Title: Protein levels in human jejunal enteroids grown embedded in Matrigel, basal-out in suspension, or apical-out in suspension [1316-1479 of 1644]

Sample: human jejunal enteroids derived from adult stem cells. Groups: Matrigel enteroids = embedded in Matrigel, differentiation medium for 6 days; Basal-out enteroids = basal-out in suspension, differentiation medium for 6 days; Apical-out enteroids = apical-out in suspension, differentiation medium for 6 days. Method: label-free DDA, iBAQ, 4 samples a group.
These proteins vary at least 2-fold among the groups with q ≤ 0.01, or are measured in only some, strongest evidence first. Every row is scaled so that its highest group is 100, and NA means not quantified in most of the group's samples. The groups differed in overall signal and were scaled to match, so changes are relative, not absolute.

  TGOLN2 (Trans-Golgi network integral membrane protein 2); Matrigel enteroids = 34, Basal-out enteroids = 62, Apical-out enteroids = 100
  PLPP2 (Phospholipid phosphatase 2); Matrigel enteroids = 100, Basal-out enteroids = 83, Apical-out enteroids = 44
  TPBG (Trophoblast glycoprotein); Matrigel enteroids = 100, Basal-out enteroids = 100, Apical-out enteroids = 31
  DST (Dystonin); Matrigel enteroids = 39, Basal-out enteroids = 33, Apical-out enteroids = 100
  BOP1 (Ribosome biogenesis protein BOP1); Matrigel enteroids = 100, Basal-out enteroids = 76, Apical-out enteroids = 44
  LIG3 (DNA ligase 3); Matrigel enteroids = 66, Basal-out enteroids = 100, Apical-out enteroids = 30
  SRRM2 (Serine/arginine repetitive matrix protein 2); Matrigel enteroids = 100, Basal-out enteroids = 76, Apical-out enteroids = 44
  HNMT (Histamine N-methyltransferase); Matrigel enteroids = 32, Basal-out enteroids = 61, Apical-out enteroids = 100
  TTPAL (Alpha-tocopherol transfer protein-like); Matrigel enteroids = 69, Basal-out enteroids = 100, Apical-out enteroids = 34
  C2orf72 (Uncharacterized protein C2orf72); Matrigel enteroids = 38, Basal-out enteroids = 100, Apical-out enteroids = 85
  CLYBL (Citramalyl-CoA lyase, mitochondrial); Matrigel enteroids = 36, Basal-out enteroids = 63, Apical-out enteroids = 100
  RASAL1 (RasGAP-activating-like protein 1); Matrigel enteroids = 100, Basal-out enteroids = 51, Apical-out enteroids = 48
  ABCC3 (ATP-binding cassette sub-family C member 3); Matrigel enteroids = 100, Basal-out enteroids = 84, Apical-out enteroids = 49
  SPINT1 (Kunitz-type protease inhibitor 1); Matrigel enteroids = 43, Basal-out enteroids = 100, Apical-out enteroids = 60
  CCDC12 (Coiled-coil domain-containing protein 12); Matrigel enteroids = 100, Basal-out enteroids = 74, Apical-out enteroids = 34
  GRWD1 (Glutamate-rich WD repeat-containing protein 1); Matrigel enteroids = 100, Basal-out enteroids = 66, Apical-out enteroids = 34
  PGM2L1 (Glucose 1,6-bisphosphate synthase); Matrigel enteroids = 36, Basal-out enteroids = 72, Apical-out enteroids = 100
  PHPT1 (14 kDa phosphohistidine phosphatase); Matrigel enteroids = 53, Basal-out enteroids = 46, Apical-out enteroids = 100
  ABCB6 (ATP-binding cassette sub-family B member 6); Matrigel enteroids = 48, Basal-out enteroids = 100, Apical-out enteroids = 67
  ARPC1A (Actin-related protein 2/3 complex subunit 1A); Matrigel enteroids = 49, Basal-out enteroids = 62, Apical-out enteroids = 100
  DRG1 (Developmentally-regulated GTP-binding protein 1); Matrigel enteroids = 47, Basal-out enteroids = 79, Apical-out enteroids = 100
  PEX5 (Peroxisomal targeting signal 1 receptor); Matrigel enteroids = 100, Basal-out enteroids = 35, Apical-out enteroids = 42
  MED1 (Mediator of RNA polymerase II transcription subunit 1); Matrigel enteroids = 43, Basal-out enteroids = 81, Apical-out enteroids = 100
  Bnip3l (BCL2/adenovirus E1B 19 kDa protein-interacting protein 3-like); Matrigel enteroids = 34, Basal-out enteroids = 72, Apical-out enteroids = 100
  Calm3/Calm2/Calm1 (Calmodulin-3); Matrigel enteroids = 49, Basal-out enteroids = 56, Apical-out enteroids = 100
  PAM16 (Mitochondrial import inner membrane translocase subunit TIM16); Matrigel enteroids = 98, Basal-out enteroids = 100, Apical-out enteroids = 35
  OSBPL7 (Oxysterol-binding protein-related protein 7); Matrigel enteroids = 37, Basal-out enteroids = 100, Apical-out enteroids = 75
  SPG7 (Mitochondrial inner membrane m-AAA protease component paraplegin); Matrigel enteroids = 46, Basal-out enteroids = 70, Apical-out enteroids = 100
  FAHD1 (Oxaloacetate tautomerase FAHD1, mitochondrial); Matrigel enteroids = 48, Basal-out enteroids = 56, Apical-out enteroids = 100
  PFKFB4 (6-phosphofructo-2-kinase/fructose-2,6-bisphosphatase 4); Matrigel enteroids = 44, Basal-out enteroids = 61, Apical-out enteroids = 100
  TMEM126A (Transmembrane protein 126A); Matrigel enteroids = 48, Basal-out enteroids = 70, Apical-out enteroids = 100
  TERF2IP (Telomeric repeat-binding factor 2-interacting protein 1); Matrigel enteroids = 100, Basal-out enteroids = 59, Apical-out enteroids = 33
  PTTG1IP (Pituitary tumor-transforming gene 1 protein-interacting protein); Matrigel enteroids = 46, Basal-out enteroids = 44, Apical-out enteroids = 100
  ERCC4 (DNA repair endonuclease XPF); Matrigel enteroids = 100, Basal-out enteroids = 58, Apical-out enteroids = 36
  NUDT19 (Acyl-coenzyme A diphosphatase NUDT19); Matrigel enteroids = 56, Basal-out enteroids = 41, Apical-out enteroids = 100
  MSH3 (DNA mismatch repair protein Msh3); Matrigel enteroids = 100, Basal-out enteroids = 30, Apical-out enteroids = 35
  IPO5 (Importin-5); Matrigel enteroids = 100, Basal-out enteroids = 56, Apical-out enteroids = 47
  Pgam1 (Phosphoglycerate mutase 1); Matrigel enteroids = 49, Basal-out enteroids = 73, Apical-out enteroids = 100
  CPT2 (Carnitine O-palmitoyltransferase 2, mitochondrial); Matrigel enteroids = 47, Basal-out enteroids = 64, Apical-out enteroids = 100
  GDAP1 (Ganglioside-induced differentiation-associated protein 1); Matrigel enteroids = 67, Basal-out enteroids = 45, Apical-out enteroids = 100
  PPP4R1 (Serine/threonine-protein phosphatase 4 regulatory subunit 1); Matrigel enteroids = 44, Basal-out enteroids = 72, Apical-out enteroids = 100
  MOB2 (MOB kinase activator 2); Matrigel enteroids = 39, Basal-out enteroids = 62, Apical-out enteroids = 100
  HACD2 (Very-long-chain (3R)-3-hydroxyacyl-CoA dehydratase 2); Matrigel enteroids = 48, Basal-out enteroids = 65, Apical-out enteroids = 100
  HINT2 (Adenosine 5'-monophosphoramidase HINT2); Matrigel enteroids = 75, Basal-out enteroids = 36, Apical-out enteroids = 100
  NCBP2 (Nuclear cap-binding protein subunit 2); Matrigel enteroids = 100, Basal-out enteroids = 67, Apical-out enteroids = 41
  INTS3 (Integrator complex subunit 3); Matrigel enteroids = 68, Basal-out enteroids = 100, Apical-out enteroids = 40
  SULT2B1 (Sulfotransferase 2B1); Matrigel enteroids = 46, Basal-out enteroids = 100, Apical-out enteroids = 33
  CD82 (CD82 antigen); Matrigel enteroids = 31, Basal-out enteroids = 100, Apical-out enteroids = 84
  DNAJC9 (DnaJ homolog subfamily C member 9); Matrigel enteroids = 100, Basal-out enteroids = 65, Apical-out enteroids = 38
  TRIM65 (E3 ubiquitin-protein ligase TRIM65); Matrigel enteroids = 100, Basal-out enteroids = 41, Apical-out enteroids = 31
  RRP12 (RRP12-like protein); Matrigel enteroids = 100, Basal-out enteroids = 59, Apical-out enteroids = 46
  MMS19 (MMS19 nucleotide excision repair protein homolog); Matrigel enteroids = 100, Basal-out enteroids = 68, Apical-out enteroids = 49
  PLOD1 (Procollagen-lysine,2-oxoglutarate 5-dioxygenase 1); Matrigel enteroids = 100, Basal-out enteroids = 55, Apical-out enteroids = 40
  LBR (Delta(14)-sterol reductase LBR); Matrigel enteroids = 94, Basal-out enteroids = 100, Apical-out enteroids = 50
  TAP2 (Antigen peptide transporter 2); Matrigel enteroids = 41, Basal-out enteroids = 83, Apical-out enteroids = 100
  CCDC186 (Coiled-coil domain-containing protein 186); Matrigel enteroids = 40, Basal-out enteroids = 100, Apical-out enteroids = 73
  CHMP7 (Charged multivesicular body protein 7); Matrigel enteroids = 100, Basal-out enteroids = 70, Apical-out enteroids = 44
  FUOM (Fucose mutarotase); Matrigel enteroids = 43, Basal-out enteroids = 100, Apical-out enteroids = 97
  GNPDA1 (Glucosamine-6-phosphate deaminase 1); Matrigel enteroids = 69, Basal-out enteroids = 49, Apical-out enteroids = 100
  RAB32 (Ras-related protein Rab-32); Matrigel enteroids = 100, Basal-out enteroids = 43, Apical-out enteroids = 71
  ANK3 (Ankyrin-3); Matrigel enteroids = 32, Basal-out enteroids = 72, Apical-out enteroids = 100
  MAP3K2 (Mitogen-activated protein kinase kinase kinase 2); Matrigel enteroids = 35, Basal-out enteroids = 39, Apical-out enteroids = 100
  ALDH9A1 (4-trimethylaminobutyraldehyde dehydrogenase); Matrigel enteroids = 52, Basal-out enteroids = 49, Apical-out enteroids = 100
  WDR48 (WD repeat-containing protein 48); Matrigel enteroids = 34, Basal-out enteroids = 57, Apical-out enteroids = 100
  DPEP1 (Dipeptidase 1); Matrigel enteroids = 37, Basal-out enteroids = 95, Apical-out enteroids = 100
  FAM107B (Protein FAM107B); Matrigel enteroids = 100, Basal-out enteroids = 39, Apical-out enteroids = 91
  MXRA7 (Matrix-remodeling-associated protein 7); Matrigel enteroids = 62, Basal-out enteroids = 42, Apical-out enteroids = 100
  HBS1L (HBS1-like protein); Matrigel enteroids = 100, Basal-out enteroids = 82, Apical-out enteroids = 48
  DCPS (m7GpppX diphosphatase); Matrigel enteroids = 100, Basal-out enteroids = 42, Apical-out enteroids = 49
  Bet1 (BET1 homolog); Matrigel enteroids = 38, Basal-out enteroids = 83, Apical-out enteroids = 100
  RRS1 (Ribosome biogenesis regulatory protein homolog); Matrigel enteroids = 100, Basal-out enteroids = 75, Apical-out enteroids = 47
  TUBGCP2 (Gamma-tubulin complex component 2); Matrigel enteroids = 100, Basal-out enteroids = 59, Apical-out enteroids = 47
  SLC6A6 (Sodium- and chloride-dependent taurine transporter); Matrigel enteroids = 100, Basal-out enteroids = 78, Apical-out enteroids = 41
  UACA (Uveal autoantigen with coiled-coil domains and ankyrin repeats); Matrigel enteroids = 48, Basal-out enteroids = 51, Apical-out enteroids = 100
  Camk2g (Calcium/calmodulin-dependent protein kinase type II subunit gamma); Matrigel enteroids = 44, Basal-out enteroids = 63, Apical-out enteroids = 100
  ANKRD17 (Ankyrin repeat domain-containing protein 17); Matrigel enteroids = 79, Basal-out enteroids = 100, Apical-out enteroids = 40
  KDSR (3-ketodihydrosphingosine reductase); Matrigel enteroids = 100, Basal-out enteroids = 48, Apical-out enteroids = 54
  PAPSS2 (Bifunctional 3'-phosphoadenosine 5'-phosphosulfate synthase 2); Matrigel enteroids = 36, Basal-out enteroids = 48, Apical-out enteroids = 100
  DGKB (Diacylglycerol kinase beta); Matrigel enteroids = 44, Basal-out enteroids = 64, Apical-out enteroids = 100
  DTD1 (D-aminoacyl-tRNA deacylase 1); Matrigel enteroids = 100, Basal-out enteroids = 70, Apical-out enteroids = 48
  BCL2L13 (Bcl-2-like protein 13); Matrigel enteroids = 46, Basal-out enteroids = 63, Apical-out enteroids = 100
  EGFR (Epidermal growth factor receptor); Matrigel enteroids = 90, Basal-out enteroids = 38, Apical-out enteroids = 100
  UTRN (Utrophin); Matrigel enteroids = 100, Basal-out enteroids = 39, Apical-out enteroids = 38
  ARPC1B (Actin-related protein 2/3 complex subunit 1B); Matrigel enteroids = 49, Basal-out enteroids = 78, Apical-out enteroids = 100
  ATXN10 (Ataxin-10); Matrigel enteroids = 100, Basal-out enteroids = 50, Apical-out enteroids = 44
  BRAT1 (Integrator complex assembly factor BRAT1); Matrigel enteroids = 100, Basal-out enteroids = 63, Apical-out enteroids = 33
  BCAT2 (Branched-chain-amino-acid aminotransferase, mitochondrial); Matrigel enteroids = 100, Basal-out enteroids = 33, Apical-out enteroids = 45
  CERS6 (Ceramide synthase 6); Matrigel enteroids = 100, Basal-out enteroids = 56, Apical-out enteroids = 49
  NBEAL1 (Neurobeachin-like protein 1); Matrigel enteroids = 37, Basal-out enteroids = 70, Apical-out enteroids = 100
  RHOT1 (Mitochondrial Rho GTPase 1); Matrigel enteroids = 46, Basal-out enteroids = 54, Apical-out enteroids = 100
  PTER (N-acetyltaurine hydrolase); Matrigel enteroids = 45, Basal-out enteroids = 54, Apical-out enteroids = 100
  PCM1 (Pericentriolar material 1 protein); Matrigel enteroids = 100, Basal-out enteroids = 48, Apical-out enteroids = 43
  HAGH (Hydroxyacylglutathione hydrolase, mitochondrial); Matrigel enteroids = 43, Basal-out enteroids = 50, Apical-out enteroids = 100
  SLC5A6 (Sodium-dependent multivitamin transporter); Matrigel enteroids = 82, Basal-out enteroids = 100, Apical-out enteroids = 48
  CHLSN (Protein cholesin); Matrigel enteroids = 100, Basal-out enteroids = 83, Apical-out enteroids = 39
  CFAP20 (Cilia- and flagella-associated protein 20); Matrigel enteroids = 100, Basal-out enteroids = 50, Apical-out enteroids = 58
  TNS3 (Tensin-3); Matrigel enteroids = 49, Basal-out enteroids = 38, Apical-out enteroids = 100
  BCAP31 (B-cell receptor-associated protein 31); Matrigel enteroids = 56, Basal-out enteroids = 43, Apical-out enteroids = 100
  TBC1D5 (TBC1 domain family member 5); Matrigel enteroids = 100, Basal-out enteroids = 43, Apical-out enteroids = 54
  SNRNP70 (U1 small nuclear ribonucleoprotein 70 kDa); Matrigel enteroids = 100, Basal-out enteroids = 79, Apical-out enteroids = 42
  MZT2B (Mitotic-spindle organizing protein 2B); Matrigel enteroids = 100, Basal-out enteroids = 56, Apical-out enteroids = 45
  STK4 (Serine/threonine-protein kinase 4); Matrigel enteroids = 100, Basal-out enteroids = 36, Apical-out enteroids = 64
  MRM1 (rRNA methyltransferase 1, mitochondrial); Matrigel enteroids = 87, Basal-out enteroids = 100, Apical-out enteroids = 33
  STAM2 (Signal transducing adapter molecule 2); Matrigel enteroids = 37, Basal-out enteroids = 52, Apical-out enteroids = 100
  HABP4 (Intracellular hyaluronan-binding protein 4); Matrigel enteroids = 100, Basal-out enteroids = 41, Apical-out enteroids = 63
  RAE1 (mRNA export factor RAE1); Matrigel enteroids = 100, Basal-out enteroids = 53, Apical-out enteroids = 47
  ANO6 (Anoctamin-6); Matrigel enteroids = 40, Basal-out enteroids = 39, Apical-out enteroids = 100
  MACF1 (Microtubule-actin cross-linking factor 1, isoforms 1/2/3/4/5); Matrigel enteroids = 100, Basal-out enteroids = 70, Apical-out enteroids = 42
  YAP1 (Transcriptional coactivator YAP1); Matrigel enteroids = 100, Basal-out enteroids = 49, Apical-out enteroids = 50
  FOCAD (Focadhesin); Matrigel enteroids = 100, Basal-out enteroids = 46, Apical-out enteroids = 53
  SDC4 (Syndecan-4); Matrigel enteroids = 64, Basal-out enteroids = 39, Apical-out enteroids = 100
  MIA2 (Melanoma inhibitory activity protein 2); Matrigel enteroids = 47, Basal-out enteroids = 64, Apical-out enteroids = 100
  NUDT9 (ADP-ribose pyrophosphatase, mitochondrial); Matrigel enteroids = 41, Basal-out enteroids = 59, Apical-out enteroids = 100
  DUSP3 (Dual specificity protein phosphatase 3); Matrigel enteroids = 41, Basal-out enteroids = 57, Apical-out enteroids = 100
  KLF4 (Krueppel-like factor 4); Matrigel enteroids = 47, Basal-out enteroids = 100, Apical-out enteroids = 47
  INSR (Insulin receptor); Matrigel enteroids = 45, Basal-out enteroids = 52, Apical-out enteroids = 100
  PEX14 (Peroxisomal membrane protein PEX14); Matrigel enteroids = 42, Basal-out enteroids = 52, Apical-out enteroids = 100
  MTARC1 (Mitochondrial amidoxime-reducing component 1); Matrigel enteroids = 55, Basal-out enteroids = 38, Apical-out enteroids = 100
  MICU2 (Calcium uptake protein 2, mitochondrial); Matrigel enteroids = 48, Basal-out enteroids = 71, Apical-out enteroids = 100
  DPF2 (Zinc finger protein ubi-d4); Matrigel enteroids = 100, Basal-out enteroids = 90, Apical-out enteroids = 39
  TBCB (Tubulin-folding cofactor B); Matrigel enteroids = 100, Basal-out enteroids = 41, Apical-out enteroids = 41
  MIPEP (Mitochondrial intermediate peptidase); Matrigel enteroids = 100, Basal-out enteroids = 57, Apical-out enteroids = 48
  ALCAM (CD166 antigen); Matrigel enteroids = 100, Basal-out enteroids = 89, Apical-out enteroids = 49
  BTN3A3 (Butyrophilin subfamily 3 member A3); Matrigel enteroids = 35, Basal-out enteroids = 56, Apical-out enteroids = 100
  CSNK1G3 (Casein kinase I isoform gamma-3); Matrigel enteroids = 76, Basal-out enteroids = 100, Apical-out enteroids = 43
  MED24 (Mediator of RNA polymerase II transcription subunit 24); Matrigel enteroids = 100, Basal-out enteroids = 81, Apical-out enteroids = 38
  MOB4 (MOB-like protein phocein); Matrigel enteroids = 47, Basal-out enteroids = 55, Apical-out enteroids = 100
  PRUNE1 (Exopolyphosphatase PRUNE1); Matrigel enteroids = 42, Basal-out enteroids = 57, Apical-out enteroids = 100
  AGFG1 (Arf-GAP domain and FG repeat-containing protein 1); Matrigel enteroids = 49, Basal-out enteroids = 63, Apical-out enteroids = 100
  PPP3CB (Serine/threonine-protein phosphatase 2B catalytic subunit beta isoform); Matrigel enteroids = 100, Basal-out enteroids = 86, Apical-out enteroids = 43
  TRIM32 (E3 ubiquitin-protein ligase TRIM32); Matrigel enteroids = 100, Basal-out enteroids = 66, Apical-out enteroids = 40
  DDHD2 (Triacylglycerol hydrolase DDHD2); Matrigel enteroids = 37, Basal-out enteroids = 51, Apical-out enteroids = 100
  CIRBP (Cold-inducible RNA-binding protein); Matrigel enteroids = 60, Basal-out enteroids = 49, Apical-out enteroids = 100
  SF3A2 (Splicing factor 3A subunit 2); Matrigel enteroids = 100, Basal-out enteroids = 81, Apical-out enteroids = 43
  TRAF2 (TNF receptor-associated factor 2); Matrigel enteroids = 100, Basal-out enteroids = 72, Apical-out enteroids = 34
  QDPR (Dihydropteridine reductase); Matrigel enteroids = 49, Basal-out enteroids = 58, Apical-out enteroids = 100
  GTF3C1 (General transcription factor 3C polypeptide 1); Matrigel enteroids = 100, Basal-out enteroids = 42, Apical-out enteroids = 39
  GPAT4 (Glycerol-3-phosphate acyltransferase 4); Matrigel enteroids = 100, Basal-out enteroids = 50, Apical-out enteroids = 35
  OSBPL8 (Oxysterol-binding protein-related protein 8); Matrigel enteroids = 100, Basal-out enteroids = 56, Apical-out enteroids = 40
  VAV2 (Guanine nucleotide exchange factor VAV2); Matrigel enteroids = 48, Basal-out enteroids = 54, Apical-out enteroids = 100
  TUBGCP3 (Gamma-tubulin complex component 3); Matrigel enteroids = 100, Basal-out enteroids = 57, Apical-out enteroids = 43
  NXF1 (Nuclear RNA export factor 1); Matrigel enteroids = 100, Basal-out enteroids = 60, Apical-out enteroids = 44
  FKBP5 (Peptidyl-prolyl cis-trans isomerase FKBP5); Matrigel enteroids = 69, Basal-out enteroids = 37, Apical-out enteroids = 100
  CLASP2 (CLIP-associating protein 2); Matrigel enteroids = 100, Basal-out enteroids = 66, Apical-out enteroids = 38
  CHMP1A (Charged multivesicular body protein 1a); Matrigel enteroids = 35, Basal-out enteroids = 100, Apical-out enteroids = 65
  ATRX (Transcriptional regulator ATRX); Matrigel enteroids = 100, Basal-out enteroids = 79, Apical-out enteroids = 42
  ADIRF (Adipogenesis regulatory factor); Matrigel enteroids = 46, Basal-out enteroids = 54, Apical-out enteroids = 100
  TRIM56 (E3 ubiquitin-protein ligase TRIM56); Matrigel enteroids = 100, Basal-out enteroids = 80, Apical-out enteroids = 36
  MCMBP (Mini-chromosome maintenance complex-binding protein); Matrigel enteroids = 100, Basal-out enteroids = 58, Apical-out enteroids = 36
  TMPPE (Transmembrane protein with metallophosphoesterase domain); Matrigel enteroids = 45, Basal-out enteroids = 57, Apical-out enteroids = 100
  SLC35C1 (GDP-fucose transporter 1); Matrigel enteroids = 39, Basal-out enteroids = 100, Apical-out enteroids = 79
  C1GALT1C1 (C1GALT1-specific chaperone 1); Matrigel enteroids = 54, Basal-out enteroids = 100, Apical-out enteroids = 46
  Cyth3/Cyth2 (Cytohesin-3); Matrigel enteroids = 41, Basal-out enteroids = 67, Apical-out enteroids = 100
  PCYOX1L (Prenylcysteine oxidase 1-like); Matrigel enteroids = 100, Basal-out enteroids = 36, Apical-out enteroids = 47
  POU2F1/POU2F3/POU2F2 (POU domain, class 2, transcription factor 1); Matrigel enteroids = 100, Basal-out enteroids = 58, Apical-out enteroids = 40
  CIAO1 (Probable cytosolic iron-sulfur protein assembly protein CIAO1); Matrigel enteroids = 100, Basal-out enteroids = 44, Apical-out enteroids = 90
  RMDN1 (Regulator of microtubule dynamics protein 1); Matrigel enteroids = 45, Basal-out enteroids = 60, Apical-out enteroids = 100
  P2RX4 (P2X purinoceptor 4); Matrigel enteroids = 48, Basal-out enteroids = 37, Apical-out enteroids = 100
  COA6 (Cytochrome c oxidase assembly factor 6 homolog); Matrigel enteroids = 47, Basal-out enteroids = 70, Apical-out enteroids = 100
  ECE1 (Endothelin-converting enzyme 1); Matrigel enteroids = 38, Basal-out enteroids = 100, Apical-out enteroids = 63
  TRIP13 (Pachytene checkpoint protein 2 homolog); Matrigel enteroids = 100, Basal-out enteroids = 66, Apical-out enteroids = 40
  FBXW9 (F-box/WD repeat-containing protein 9); Matrigel enteroids = 100, Basal-out enteroids = 63, Apical-out enteroids = 44
  SLC25A17 (Peroxisomal membrane protein PMP34); Matrigel enteroids = 100, Basal-out enteroids = 44, Apical-out enteroids = 57
  LLGL1 (Lethal(2) giant larvae protein homolog 1); Matrigel enteroids = 100, Basal-out enteroids = 55, Apical-out enteroids = 39